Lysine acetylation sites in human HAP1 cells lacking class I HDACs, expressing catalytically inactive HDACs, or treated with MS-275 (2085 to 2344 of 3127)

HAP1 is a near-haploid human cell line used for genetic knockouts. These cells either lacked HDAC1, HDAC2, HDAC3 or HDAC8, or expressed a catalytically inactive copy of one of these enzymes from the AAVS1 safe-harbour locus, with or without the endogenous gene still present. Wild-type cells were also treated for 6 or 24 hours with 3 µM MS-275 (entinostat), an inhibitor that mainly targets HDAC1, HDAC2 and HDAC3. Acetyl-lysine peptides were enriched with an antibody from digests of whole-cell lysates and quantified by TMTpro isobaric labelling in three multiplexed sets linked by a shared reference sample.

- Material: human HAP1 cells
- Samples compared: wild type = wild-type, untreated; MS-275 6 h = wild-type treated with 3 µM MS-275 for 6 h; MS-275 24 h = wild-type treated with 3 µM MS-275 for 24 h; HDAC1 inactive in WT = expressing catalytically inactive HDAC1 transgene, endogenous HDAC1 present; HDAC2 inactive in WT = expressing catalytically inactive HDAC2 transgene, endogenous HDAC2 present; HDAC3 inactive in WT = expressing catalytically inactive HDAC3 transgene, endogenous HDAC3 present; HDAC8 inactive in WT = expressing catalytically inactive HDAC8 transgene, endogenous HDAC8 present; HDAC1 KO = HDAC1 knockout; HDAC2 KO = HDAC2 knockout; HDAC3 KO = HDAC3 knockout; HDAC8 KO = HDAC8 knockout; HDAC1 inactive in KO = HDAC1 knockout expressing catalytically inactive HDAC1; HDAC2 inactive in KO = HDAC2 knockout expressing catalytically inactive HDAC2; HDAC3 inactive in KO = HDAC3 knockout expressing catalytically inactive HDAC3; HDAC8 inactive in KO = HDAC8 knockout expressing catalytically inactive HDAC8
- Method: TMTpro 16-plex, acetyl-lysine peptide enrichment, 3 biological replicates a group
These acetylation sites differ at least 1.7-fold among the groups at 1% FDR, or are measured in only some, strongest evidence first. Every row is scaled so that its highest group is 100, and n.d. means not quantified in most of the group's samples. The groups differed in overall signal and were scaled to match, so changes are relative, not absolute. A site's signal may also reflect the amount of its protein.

symbol,residue,protein id,wild type,MS-275 6 h,MS-275 24 h,HDAC1 inactive in WT,HDAC2 inactive in WT,HDAC3 inactive in WT,HDAC8 inactive in WT,HDAC1 KO,HDAC2 KO,HDAC3 KO,HDAC8 KO,HDAC1 inactive in KO,HDAC2 inactive in KO,HDAC3 inactive in KO,HDAC8 inactive in KO
ZNF644,K192,Q9H582,54,78,67,76,74,58,48,45,50,80,46,67,100,81,52
ENAH,K461,Q8N8S7,80,77,77,66,63,84,56,61,49,98,59,52,78,100,75
VDAC3,K224,Q9Y277,83,90,84,83,83,67,95,86,100,57,84,84,76,54,75
WBP2,K62,Q969T9,82,73,55,65,71,66,94,76,100,93,62,73,69,88,80
TOP2A,K967,P11388,57,67,65,70,76,72,68,74,70,88,70,70,77,100,76
CTPS2,K353,Q9NRF8,91,100,81,88,91,68,92,84,93,58,84,78,64,57,80
FHL1,K91,Q13642,60,57,79,100,89,55,71,54,67,41,62,87,63,52,53
MINPP1,K234,Q9UNW1,89,87,99,82,84,77,100,87,92,60,86,80,73,53,74
DCAF6,K101,Q58WW2,75,70,72,81,89,78,76,71,81,56,90,86,100,62,81
RPP30,K262,P78346,70,64,62,67,68,76,62,61,55,84,67,64,93,100,75
AHNAK,K1305,Q09666,87,80,67,58,56,100,67,73,58,94,80,63,58,94,81
YWHAQ,K157,P27348,81,91,82,93,85,68,83,80,100,70,79,75,75,57,74
SNRNP200,K1431,O75643,59,73,56,60,63,80,72,83,100,97,80,65,59,70,70
PKN2,K92,Q16513,84,81,71,76,76,69,83,74,93,53,75,100,77,51,79
PQBP1,K137,O60828,81,77,53,59,58,100,72,75,72,92,65,65,60,88,81
FHL1,K17,Q13642,65,61,74,100,89,61,72,60,73,54,62,93,82,71,56
ZC3H18,K766,Q86VM9,73,57,51,63,64,79,63,68,57,89,69,62,82,100,72
HMGA1,K18,P17096,73,65,85,78,72,87,67,58,58,90,57,70,73,100,66
DDX24,K815,Q9GZR7,63,60,60,67,64,72,57,54,51,87,57,65,69,96,100
MAP1B,K623,P46821,91,87,92,73,66,80,76,82,62,69,90,52,55,82,100
MYH10,K1224,P35580,69,70,66,70,61,56,70,70,69,100,90,69,66,96,75
CASP8AP2,K1212,Q9UKL3,48,41,38,50,61,67,58,56,40,78,56,52,57,100,62
ABCE1,K15,P61221,87,88,100,73,79,56,70,76,69,56,68,75,74,55,70
PGK1,K382,P00558,95,97,88,96,94,77,100,86,92,78,84,84,57,72,67
RFX7,K1059,Q2KHR2,87,84,69,76,76,78,73,62,95,44,66,87,100,41,97
SRRT,K334,Q9BXP5,61,56,54,63,58,76,64,55,49,70,58,100,69,80,82
TSPYL1,K130,Q9H0U9,61,57,55,57,64,70,58,52,46,90,58,59,63,100,54
BZW2,K389,Q9Y6E2,74,82,100,79,67,62,67,70,67,54,68,67,63,63,60
FHL1,K86,Q13642,60,57,74,100,99,46,79,58,72,50,63,93,64,61,48
PRKDC,K2908,P78527,64,75,94,74,65,85,57,55,61,85,53,86,98,100,75
HNRNPL,K264,P14866,56,56,55,67,80,77,68,68,72,99,71,84,85,100,79
PRPF8,K480,Q6P2Q9,59,62,51,54,67,77,62,79,70,100,76,67,61,86,73
BRD3,K304,Q15059,61,59,53,71,69,87,66,48,54,73,55,87,100,98,71
SLC25A4,K163,P12235,61,66,81,63,75,52,88,85,100,55,72,90,75,57,70
ARF6,K7,P62330,69,73,76,69,73,58,87,80,100,62,67,68,63,52,62
TPI1,K188,P60174,87,100,94,88,77,65,81,79,94,56,78,74,87,54,74
BAZ2B,K968,Q9UIF8,57,56,48,68,68,68,59,45,50,41,62,79,100,59,67
PTTG1,K91,O95997,73,61,55,82,74,55,46,53,37,60,45,66,100,65,63
SPIN1,K7,Q9Y657,57,67,90,76,68,68,59,52,47,57,50,77,100,74,69
CLINT1,K200,Q14677,88,84,77,74,69,89,72,68,66,98,82,56,82,100,84
PRKDC,K1970,P78527,54,54,50,70,58,77,59,63,82,72,59,100,79,77,77
CHD3,K1674,Q12873,62,63,53,80,75,70,59,52,55,47,47,77,100,60,68
HSPH1,K655,Q92598,62,59,57,58,72,82,78,70,53,100,73,59,62,95,72
COL6A1,K134,P12109,75,68,57,79,78,68,83,79,85,100,93,94,87,91,93
CFDP1,K187,Q9UEE9,60,48,38,64,62,54,46,47,38,49,44,53,100,54,54
TBX3,K407,O15119,79,91,100,93,92,86,53,54,52,73,52,71,84,75,69
ZC3H18,K827,Q86VM9,58,58,62,57,54,77,50,54,48,88,49,65,94,100,69
PPA2,K216,Q9H2U2,72,79,70,72,74,58,82,68,100,57,61,87,57,60,58
PPHLN1,K227,Q8NEY8,67,56,49,66,61,77,61,59,54,85,65,62,78,100,73
ZC3H18,K814,Q86VM9,68,60,38,62,61,72,64,68,54,89,69,67,92,100,74
SMAD2,K46,Q15796,74,63,64,65,72,100,59,68,56,65,95,73,87,73,76
HMGCR,K885,P04035,73,79,79,55,61,96,72,64,55,87,69,49,55,100,59
ANKRD17,K1650,O75179,84,76,70,68,65,86,64,62,53,100,63,60,69,93,73
BRD4,K694,O60885,59,69,86,75,63,75,51,50,44,87,46,67,78,100,62
MCM5,K196,P33992,68,61,57,74,71,80,68,67,70,88,67,68,80,100,76
LPP,K162,Q93052,57,54,59,59,52,54,47,47,41,88,47,54,68,100,50
USP9X,K412,Q93008,63,60,70,62,63,76,77,64,63,100,63,56,59,79,63
GABPB2,K341,Q8TAK5,81,70,48,100,87,51,54,64,59,44,64,80,99,42,81
GTF2I,K734,P78347,81,78,57,76,78,66,95,87,100,67,95,92,76,60,80
NR2C2,K200,P49116,70,61,65,83,84,71,74,60,71,57,73,91,100,61,71
NCL,K62,P19338,75,69,60,74,67,83,55,57,43,81,55,69,94,100,69
KNTC1,K1092,P50748,85,82,71,98,97,68,82,83,90,63,84,98,100,57,76
TP53,K120,P04637,74,64,54,89,82,88,83,78,75,90,81,76,82,100,81
GPX8,K64,Q8TED1,71,79,51,62,62,67,66,95,79,94,100,67,58,79,80
SPTAN1,K2047,Q13813,87,84,81,77,75,60,88,84,100,60,76,89,67,51,71
NCL,K424,P19338,68,61,80,71,68,85,66,56,53,84,55,72,78,100,67
WDR75,K466,Q8IWA0,55,50,57,56,59,81,60,50,52,80,53,55,59,100,60
RNF220,K184,Q5VTB9,86,61,73,100,91,51,57,50,40,58,53,86,85,67,61
HSPA1A,K328,P0DMV8,93,99,100,86,85,75,89,84,91,61,79,83,79,57,73
UBE2N,K92,P61088,91,100,87,89,74,61,77,66,83,53,72,72,68,49,64
WDR76,K82,Q9H967,53,61,67,64,69,74,50,51,40,73,52,65,100,76,65
FKBP4,K108,Q02790,81,79,78,71,78,81,82,79,88,60,81,100,77,52,81
LENG8,K400,Q96PV6,64,98,100,74,67,75,58,65,64,78,55,68,81,80,72
PRDX1,K168,Q06830,70,85,68,68,62,66,72,62,69,100,70,59,52,87,62
EEF1G,K434,P26641,61,52,70,63,73,100,69,58,44,95,60,53,66,100,64
TUT1,K370,Q9H6E5,68,66,84,84,83,100,65,63,56,79,67,76,83,76,69
PDCD6IP,K627,Q8WUM4,82,78,89,72,79,66,78,85,100,60,72,69,69,57,70
SMC4,K905,Q9NTJ3,100,95,90,88,93,54,83,89,93,61,91,89,83,56,79
CHERP,K879,Q8IWX8,55,73,58,48,44,74,49,63,52,99,51,50,65,100,71
RAI1,K1497,Q7Z5J4,60,55,45,74,71,100,62,52,48,79,61,64,91,97,63
HMGCS1,K100,Q01581,89,77,99,59,64,100,88,62,46,62,68,53,50,76,57
FHL1,K70,Q13642,58,58,70,100,92,46,73,63,82,44,61,93,63,47,46
NPEPPS,K730,P55786,89,87,87,88,76,70,97,88,100,61,74,90,67,54,82
FOXP4,K445,Q8IVH2,75,79,72,100,95,82,75,71,75,52,88,91,98,61,80
MPHOSPH6,K150,Q99547,70,83,80,99,69,100,55,49,53,72,47,68,79,67,69
CREBZF,K208,Q9NS37,79,54,36,79,78,86,77,62,100,82,84,78,76,65,87
BOP1,K19,Q14137,77,97,86,75,58,100,51,74,59,79,59,70,78,96,86
LYPLA2,K190,O95372,98,95,85,94,85,64,100,72,90,64,68,79,81,56,66
EZR,K357,P15311,85,88,89,62,62,82,78,89,64,74,100,56,57,58,68
PSMD3,K14,O43242,61,70,68,81,66,84,52,55,55,90,54,68,100,99,75
CBFA2T2,K447,O43439,63,56,72,72,80,84,64,52,55,97,55,82,99,100,80
NOL11,K583,Q9H8H0,64,70,61,53,60,78,69,76,64,96,74,64,55,100,70
JRK,K4,O75564,54,53,100,72,56,60,49,53,42,63,50,66,72,65,64
RALY,K222,Q9UKM9,62,56,56,58,61,76,70,61,61,92,65,68,67,100,71
NOP2,K624,P46087,64,62,100,69,64,91,54,61,51,69,52,79,85,78,74
SAFB,K607,Q15424,64,71,86,64,68,87,59,65,68,91,57,79,92,100,75
MEAF6,K74,Q9HAF1,49,69,76,73,61,64,45,40,42,50,41,70,100,61,52
HYOU1,K803,Q9Y4L1,55,60,56,47,41,43,67,52,56,44,55,62,46,45,100
CTSD,K348,P07339,71,74,79,73,70,50,100,77,92,63,73,77,81,62,71
PRR12,K416,Q9ULL5,69,69,39,74,75,79,58,63,62,92,65,80,97,100,67
HDLBP,K605,Q00341,72,72,59,53,50,81,50,63,51,100,57,45,75,88,68
CSRP2,K131,Q16527,57,56,79,78,69,57,64,75,66,93,83,78,84,100,83
MASTL,K57,Q96GX5,79,67,70,84,75,93,74,64,48,90,78,66,91,100,91
PUM2,K22,Q8TB72,60,56,44,54,51,62,46,52,43,100,45,44,61,71,56
RRP12,K789,Q5JTH9,70,73,90,68,66,77,66,85,61,100,73,62,57,100,72
RABL6,K104,Q3YEC7,91,86,73,94,91,71,100,92,100,63,98,95,78,57,87
HNRNPL,K302,P14866,62,67,75,66,67,86,64,70,70,98,57,73,79,100,76
SPTAN1,K227,Q13813,81,93,100,81,74,61,89,88,99,57,78,78,70,52,84
PSMA7,K115,O14818,100,92,92,84,77,65,89,81,97,61,77,88,78,55,81
PPHLN1,K199,Q8NEY8,67,61,61,63,61,86,59,59,47,85,61,56,86,100,73
PPM1G,K539,O15355,64,65,86,74,77,90,58,57,47,75,57,67,100,86,75
MSN,K162,P26038,97,95,91,88,77,60,90,82,100,75,72,78,53,64,74
VCL,K1024,P18206,78,82,100,67,63,55,72,61,55,51,66,61,58,50,61
ABCF3,K121,Q9NUQ8,91,71,78,68,61,87,67,63,44,100,52,50,71,87,70
ZMYM2,K491,Q9UBW7,55,61,61,60,60,68,70,65,72,100,62,70,62,83,69
AURKB,K110,Q96GD4,59,71,84,58,63,71,55,66,59,100,65,58,57,93,63
RSL1D1,K373,O76021,65,67,100,65,60,79,52,67,59,74,59,59,61,84,78
DHX16,K143,O60231,69,66,83,72,69,100,60,60,42,72,54,73,91,80,78
TBC1D15,K399,Q8TC07,81,80,75,83,80,66,79,78,100,60,66,79,75,56,68
UBA1,K884,P22314,83,85,88,82,79,63,84,83,100,62,72,78,59,53,76
MGA,K2777,Q8IWI9,66,67,71,71,65,100,59,51,47,88,51,81,84,86,73
KIF20A,K770,O95235,71,62,54,65,74,77,61,60,48,90,63,68,77,100,67
RBM26,K510,Q5T8P6,70,60,76,68,74,92,61,54,59,82,56,70,96,100,72
PLRG1,K268,O43660,61,62,56,61,63,70,65,70,70,100,69,67,78,92,71
WRNIP1,K633,Q96S55,68,68,60,81,78,66,60,64,75,46,69,82,100,51,72
EMG1,K68,Q92979,96,95,76,66,64,74,88,88,84,100,76,66,51,94,71
AQR,K576,O60306,60,56,77,65,70,88,54,56,56,82,56,64,100,88,68
SON,K2108,P18583,70,63,50,58,64,100,67,67,55,87,71,60,75,91,77
INO80C,K100,Q6PI98,65,79,98,89,79,86,57,50,51,64,46,75,100,71,66
LMNA,K180,P02545,99,100,85,65,68,59,89,73,79,55,96,66,57,54,74
GLO1,K148,Q04760,79,82,100,88,81,68,80,69,82,63,63,72,74,57,66
CDK13,K556,Q14004,62,66,83,71,67,84,59,52,57,86,54,71,87,100,69
ZNF106,K437,Q9H2Y7,61,71,65,56,64,73,66,71,68,99,74,74,63,100,75
PPP2R2A,K402,P63151,100,83,89,80,77,86,60,64,39,86,66,60,89,93,76
TMEM256,K43,Q8N2U0,43,45,41,41,40,50,49,56,57,100,51,44,41,73,52
NSD2,K737,O96028,73,70,54,73,89,93,79,83,87,100,89,88,89,97,85
RIDA,K67,P52758,88,100,90,91,74,57,72,81,96,63,76,84,66,74,71
OGT,K168,O15294,59,60,50,56,60,84,61,67,64,100,64,71,59,95,69
ZNF415,K569,Q09FC8,63,62,59,73,72,55,54,49,33,52,50,64,100,59,56
HNRNPM,K239,P52272,62,54,53,60,66,73,63,56,57,81,58,64,73,100,71
ANXA2,K148,P07355,83,82,85,67,65,70,83,91,70,58,100,68,69,65,73
LIN52,K106,Q52LA3,64,51,44,69,70,66,50,49,47,50,63,66,100,52,65
SSB,K360,P05455,66,81,100,71,58,64,52,57,48,51,44,67,80,64,69
DDX52,K276,Q9Y2R4,56,66,100,63,67,65,56,61,50,88,61,63,80,88,83
DDX56,K513,Q9NY93,61,62,55,46,52,71,51,67,53,100,60,57,52,92,63
PAK1IP1,K117,Q9NWT1,67,65,69,53,64,56,69,72,74,100,72,55,58,96,61
PSAT1,K190,Q9Y617,99,98,100,71,75,79,71,83,73,76,73,51,53,79,79
FMNL2,K297,Q96PY5,69,57,93,78,100,67,82,61,73,84,52,84,87,76,70
SEC63,K300,Q9UGP8,78,80,75,69,72,74,86,95,91,90,100,74,70,73,54
RBM12,K636,Q9NTZ6,68,72,81,71,67,82,50,54,43,89,47,60,88,100,70
VCL,K1020,P18206,81,77,100,68,62,61,76,62,54,49,68,66,54,53,71
TPI1,K142,P60174,91,97,87,91,85,67,95,90,100,60,73,78,70,54,79
GTF2F1,K407,P35269,70,75,76,85,69,65,56,53,43,55,49,66,100,63,65
FHL1,K133,Q13642,65,66,75,97,100,61,81,64,82,52,65,87,75,65,43
ITPR2,K423,Q14571,87,84,81,63,57,55,100,75,84,57,64,71,53,63,56
NUP98,K603,P52948,68,67,55,63,62,89,52,65,58,93,68,63,75,100,77
HSPA5,K651,P11021,55,57,56,65,66,71,68,56,56,64,57,100,69,66,78
TCOF1,K393,Q13428,66,65,68,70,59,85,56,57,49,83,54,70,91,100,68
PPP1R10,K155,Q96QC0,67,71,100,78,77,72,55,54,51,77,55,79,99,90,66
NDUFA8,K38,P51970,76,80,70,74,79,61,86,81,83,55,84,100,74,57,89
ACLY,K166,P53396,100,97,91,82,76,64,88,88,98,64,83,86,71,54,86
NAP1L5,K93,Q96NT1,72,73,100,80,80,67,78,62,74,57,69,73,76,57,73
ZMYM3,K447,Q14202,69,76,51,58,58,55,86,82,86,92,78,69,53,100,67
CLIC1,K57,O00299,86,100,65,77,66,64,78,76,69,88,88,52,49,89,71
TTC33,K13,Q6PID6,64,54,50,69,65,61,48,48,44,50,49,58,100,60,57
NNT,K394,Q13423,58,66,58,64,64,64,100,63,71,55,69,68,72,58,61
CNN3,K23,Q15417,83,68,76,65,65,100,66,64,56,91,67,59,59,76,65
AHCTF1,K1625,Q8WYP5,79,76,71,66,65,90,75,78,80,86,92,78,49,100,71
EEF1A1,K62,P68104,84,97,94,79,79,78,100,89,94,74,81,61,60,56,79
PRDX2,K16,P32119,90,88,88,95,88,64,100,78,89,57,83,83,79,53,74
APEX1,K24,P27695,79,83,100,89,86,76,65,63,55,66,58,68,85,67,69
EIF5B,K921,O60841,88,86,100,74,73,74,73,83,91,57,75,75,68,62,79
MCM4,K409,P33991,75,61,73,95,81,44,59,58,57,61,64,90,100,75,80
MEF2A,K249,Q02078,70,58,63,89,92,61,60,59,59,48,64,82,100,56,70
SPTBN1,K2362,Q01082,85,88,100,84,79,86,64,64,59,79,56,69,94,77,77
GNL2,K408,Q13823,68,70,79,56,64,70,74,88,69,99,76,59,64,100,72
DCUN1D5,K124,Q9BTE7,89,100,93,72,82,79,93,90,90,96,95,75,75,76,51
BANF1,K18,O75531,93,93,99,92,78,72,82,89,100,58,68,77,76,58,75
ATP11C,K854,Q8NB49,72,79,72,72,76,66,82,83,100,66,77,81,54,65,72
SMC4,K607,Q9NTJ3,96,92,82,96,100,73,82,83,93,66,90,89,88,58,75
MCAM,K119,P43121,52,56,65,46,53,56,56,57,52,72,64,62,55,66,100
KMT2A,K3663,Q03164,67,60,53,66,65,90,62,70,67,87,73,70,86,82,100
SSB,K174,P05455,87,82,100,82,69,59,68,77,78,63,64,69,53,51,61
DCTN1,K683,Q14203,86,81,82,82,80,63,100,78,89,69,87,87,80,56,75
HMGN5,K111,P82970,70,70,69,98,89,75,67,69,76,55,61,100,78,59,69
XRCC1,K431,P18887,64,73,85,89,78,81,60,47,52,68,56,83,100,77,76
TMPO,K334,P42166,70,70,58,69,84,88,78,77,70,100,82,88,99,86,88
IK,K137,Q13123,64,58,45,60,62,80,64,59,57,82,63,62,77,100,70
MCRIP2,K10,Q9BUT9,94,96,79,75,61,100,65,76,51,88,66,56,74,81,95
GNPDA1,K279,P46926,67,75,71,67,71,58,100,67,80,78,64,67,80,75,56
THRAP3,K375,Q9Y2W1,64,58,55,64,57,82,63,67,60,90,61,65,73,100,77
EZR,K327,P15311,76,81,100,56,52,87,55,82,54,83,89,52,59,74,67
TRMT10C,K265,Q7L0Y3,89,90,100,65,72,55,77,78,77,65,73,72,60,68,59
PDLIM1,K262,O00151,77,78,74,81,100,59,80,66,68,53,76,79,91,57,70
RFC1,K318,P35251,59,67,84,76,66,68,56,49,45,60,48,70,100,70,60
GPRASP2,K735,Q96D09,71,73,64,72,74,79,79,86,86,100,77,65,51,82,76
TSSC4,K217,Q9Y5U2,68,63,74,91,91,53,63,49,53,54,47,78,100,69,67
FTSJ3,K233,Q8IY81,54,56,64,61,61,78,58,56,53,75,58,73,91,100,70
RPF2,K56,Q9H7B2,63,57,66,51,66,61,57,64,59,82,74,58,58,100,53
UBQLN1,K62,Q9UMX0,100,82,78,67,63,55,82,78,86,45,67,69,61,42,65
PDAP1,K117,Q13442,88,95,88,78,77,72,84,92,100,64,69,64,62,56,72
MRPL28,K12,Q13084,62,66,63,59,79,56,85,100,83,62,91,81,62,53,75
LASP1,K23,Q14847,71,68,69,62,63,69,67,79,58,79,100,63,70,78,76
DDX24,K172,Q9GZR7,64,63,78,68,63,75,55,66,54,88,66,74,63,100,96
SHTN1,K406,A0MZ66,79,73,79,74,100,70,99,57,76,98,71,72,69,78,51
TSNAX,K261,Q99598,97,96,95,96,84,69,83,83,100,64,88,94,55,54,84
MYH10,K1055,P35580,71,67,67,64,60,56,66,82,89,100,90,66,67,98,78
THRAP3,K811,Q9Y2W1,52,58,57,62,58,80,55,62,52,89,56,66,83,100,69
POLDIP3,K197,Q9BY77,71,71,49,62,70,87,74,78,61,99,78,73,85,100,87
KMT2D,K2985,O14686,57,45,43,66,70,60,59,45,43,73,74,71,100,90,74
HMGCS1,K46,Q01581,92,72,100,70,65,86,82,71,51,76,68,57,56,82,69
DMAP1,K462,Q9NPF5,67,57,38,69,69,49,62,52,55,51,49,71,100,64,59
NOLC1,K415,Q14978,64,60,60,49,49,82,57,61,52,91,56,67,81,100,70
EIF4G2,K41,P78344,80,76,74,60,63,90,65,66,60,93,70,56,73,100,74
ADNP,K914,Q9H2P0,59,63,59,78,73,84,60,54,62,80,48,100,96,81,69
FADS2,K409,O95864,71,80,61,56,69,74,77,92,76,100,100,65,69,84,65
HMGCL,K48,P35914,61,48,74,100,78,82,72,39,61,58,46,68,67,85,56
TLN1,K2454,Q9Y490,93,87,78,93,87,78,100,94,98,57,74,80,80,57,76
CENPE,K1950,Q02224,79,68,71,72,75,81,68,63,48,100,59,62,71,100,71
ARMC6,K122,Q6NXE6,100,97,76,72,72,70,93,79,82,57,84,65,59,51,78
DDX56,K337,Q9NY93,60,56,47,55,56,77,54,61,54,90,64,52,60,100,58
RSF1,K277,Q96T23,73,56,46,83,73,86,64,54,57,69,66,81,100,76,76
RSF1,K1390,Q96T23,53,48,44,78,74,73,58,46,50,53,54,78,100,67,63
NASP,K163,P49321,71,51,51,88,81,74,73,51,56,100,49,76,74,99,77
ZNF592,K126,Q92610,61,83,87,84,79,76,56,53,57,77,51,82,100,92,58
RSF1,K426,Q96T23,69,59,41,79,68,89,57,48,47,67,58,78,100,78,70
FLOT2,K305,Q14254,62,52,52,64,62,82,65,57,56,88,60,67,71,100,64
BAZ2B,K2056,Q9UIF8,65,90,98,90,81,91,65,53,54,61,60,85,100,79,71
BOD1L1,K3047,Q8NFC6,63,74,70,82,73,68,51,52,45,63,49,76,100,69,62
AP1S1,K18,P61966,72,68,66,81,100,62,83,78,90,57,74,79,81,59,59
RAB8A,K128,P61006,90,86,77,73,75,51,89,100,92,54,92,82,70,56,78
U2SURP,K829,O15042,66,69,64,65,61,91,56,71,63,91,63,68,84,100,75
FHL1,K124,Q13642,66,57,74,100,96,45,74,57,79,45,61,89,62,50,41
RPL14,K204,P50914,75,64,71,48,46,62,49,64,44,85,69,52,60,100,87
DDA1,K65,Q9BW61,65,69,65,81,77,67,58,59,61,71,56,67,100,84,75
ACTR2,K381,P61160,94,100,83,87,85,77,90,77,75,65,65,63,57,56,58
PPA1,K211,Q15181,91,99,100,83,86,85,94,91,92,69,83,75,71,57,78
KMT2B,K2296,Q9UMN6,63,71,50,62,53,99,58,55,61,97,54,66,83,100,64
RPA1,K206,P27694,85,84,100,89,72,63,80,74,88,50,70,83,82,54,72
DDX31,K55,F8WAJ0,64,74,100,86,76,82,50,57,55,54,57,86,91,71,65
SMARCA4,K301,P51532,62,63,49,64,63,66,57,61,54,88,56,62,87,100,77
SAFB,K568,Q15424,67,76,72,62,56,86,57,77,72,89,62,67,84,100,88
MFGE8,K156,Q08431,65,71,79,84,81,58,74,80,100,57,65,84,81,65,76
ZCCHC8,K575,Q6NZY4,82,65,55,70,66,88,66,71,71,90,75,75,86,100,87
SPTAN1,K2127,Q13813,89,93,78,74,83,66,92,77,88,61,85,100,75,56,77
CDC42,K144,P60953,81,88,89,75,78,59,92,93,100,66,87,79,72,57,75
RBBP6,K1400,Q7Z6E9,62,60,45,54,50,78,54,57,49,86,50,57,67,100,63
AHNAK,K1837,Q09666,82,78,63,66,64,70,75,82,66,72,100,70,56,70,77
SSB,K391,P05455,67,67,68,76,66,68,62,55,64,54,53,100,72,55,70
HPF1,K19,Q9NWY4,78,69,73,98,90,68,84,60,63,56,70,85,100,53,70
DDX46,K776,Q7L014,79,59,42,69,65,71,62,59,47,86,60,70,81,100,74
SDHA,K92,P31040,69,75,63,82,75,64,86,85,100,52,82,97,83,58,55
SEC31A,K1105,O94979,84,75,81,60,56,75,49,59,43,100,63,43,70,79,72
ASXL1,K559,Q8IXJ9,68,59,61,78,77,90,78,50,60,92,56,81,83,100,60
FHL1,K193,Q13642,68,66,79,100,98,52,77,68,76,49,65,86,59,57,51
EEF1A1,K318,P68104,97,78,84,79,75,96,57,64,43,88,65,62,100,83,79
TCF3,K171,P15923,77,93,74,89,89,73,66,67,50,60,57,78,100,62,77
ATN1,K791,P54259,63,66,74,83,80,69,59,49,53,55,49,70,100,65,69
WDR48,K121,Q8TAF3,55,55,54,65,76,79,61,61,64,93,70,73,84,100,66
UBA2,K504,Q9UBT2,82,85,81,79,76,68,79,85,100,59,70,73,66,54,74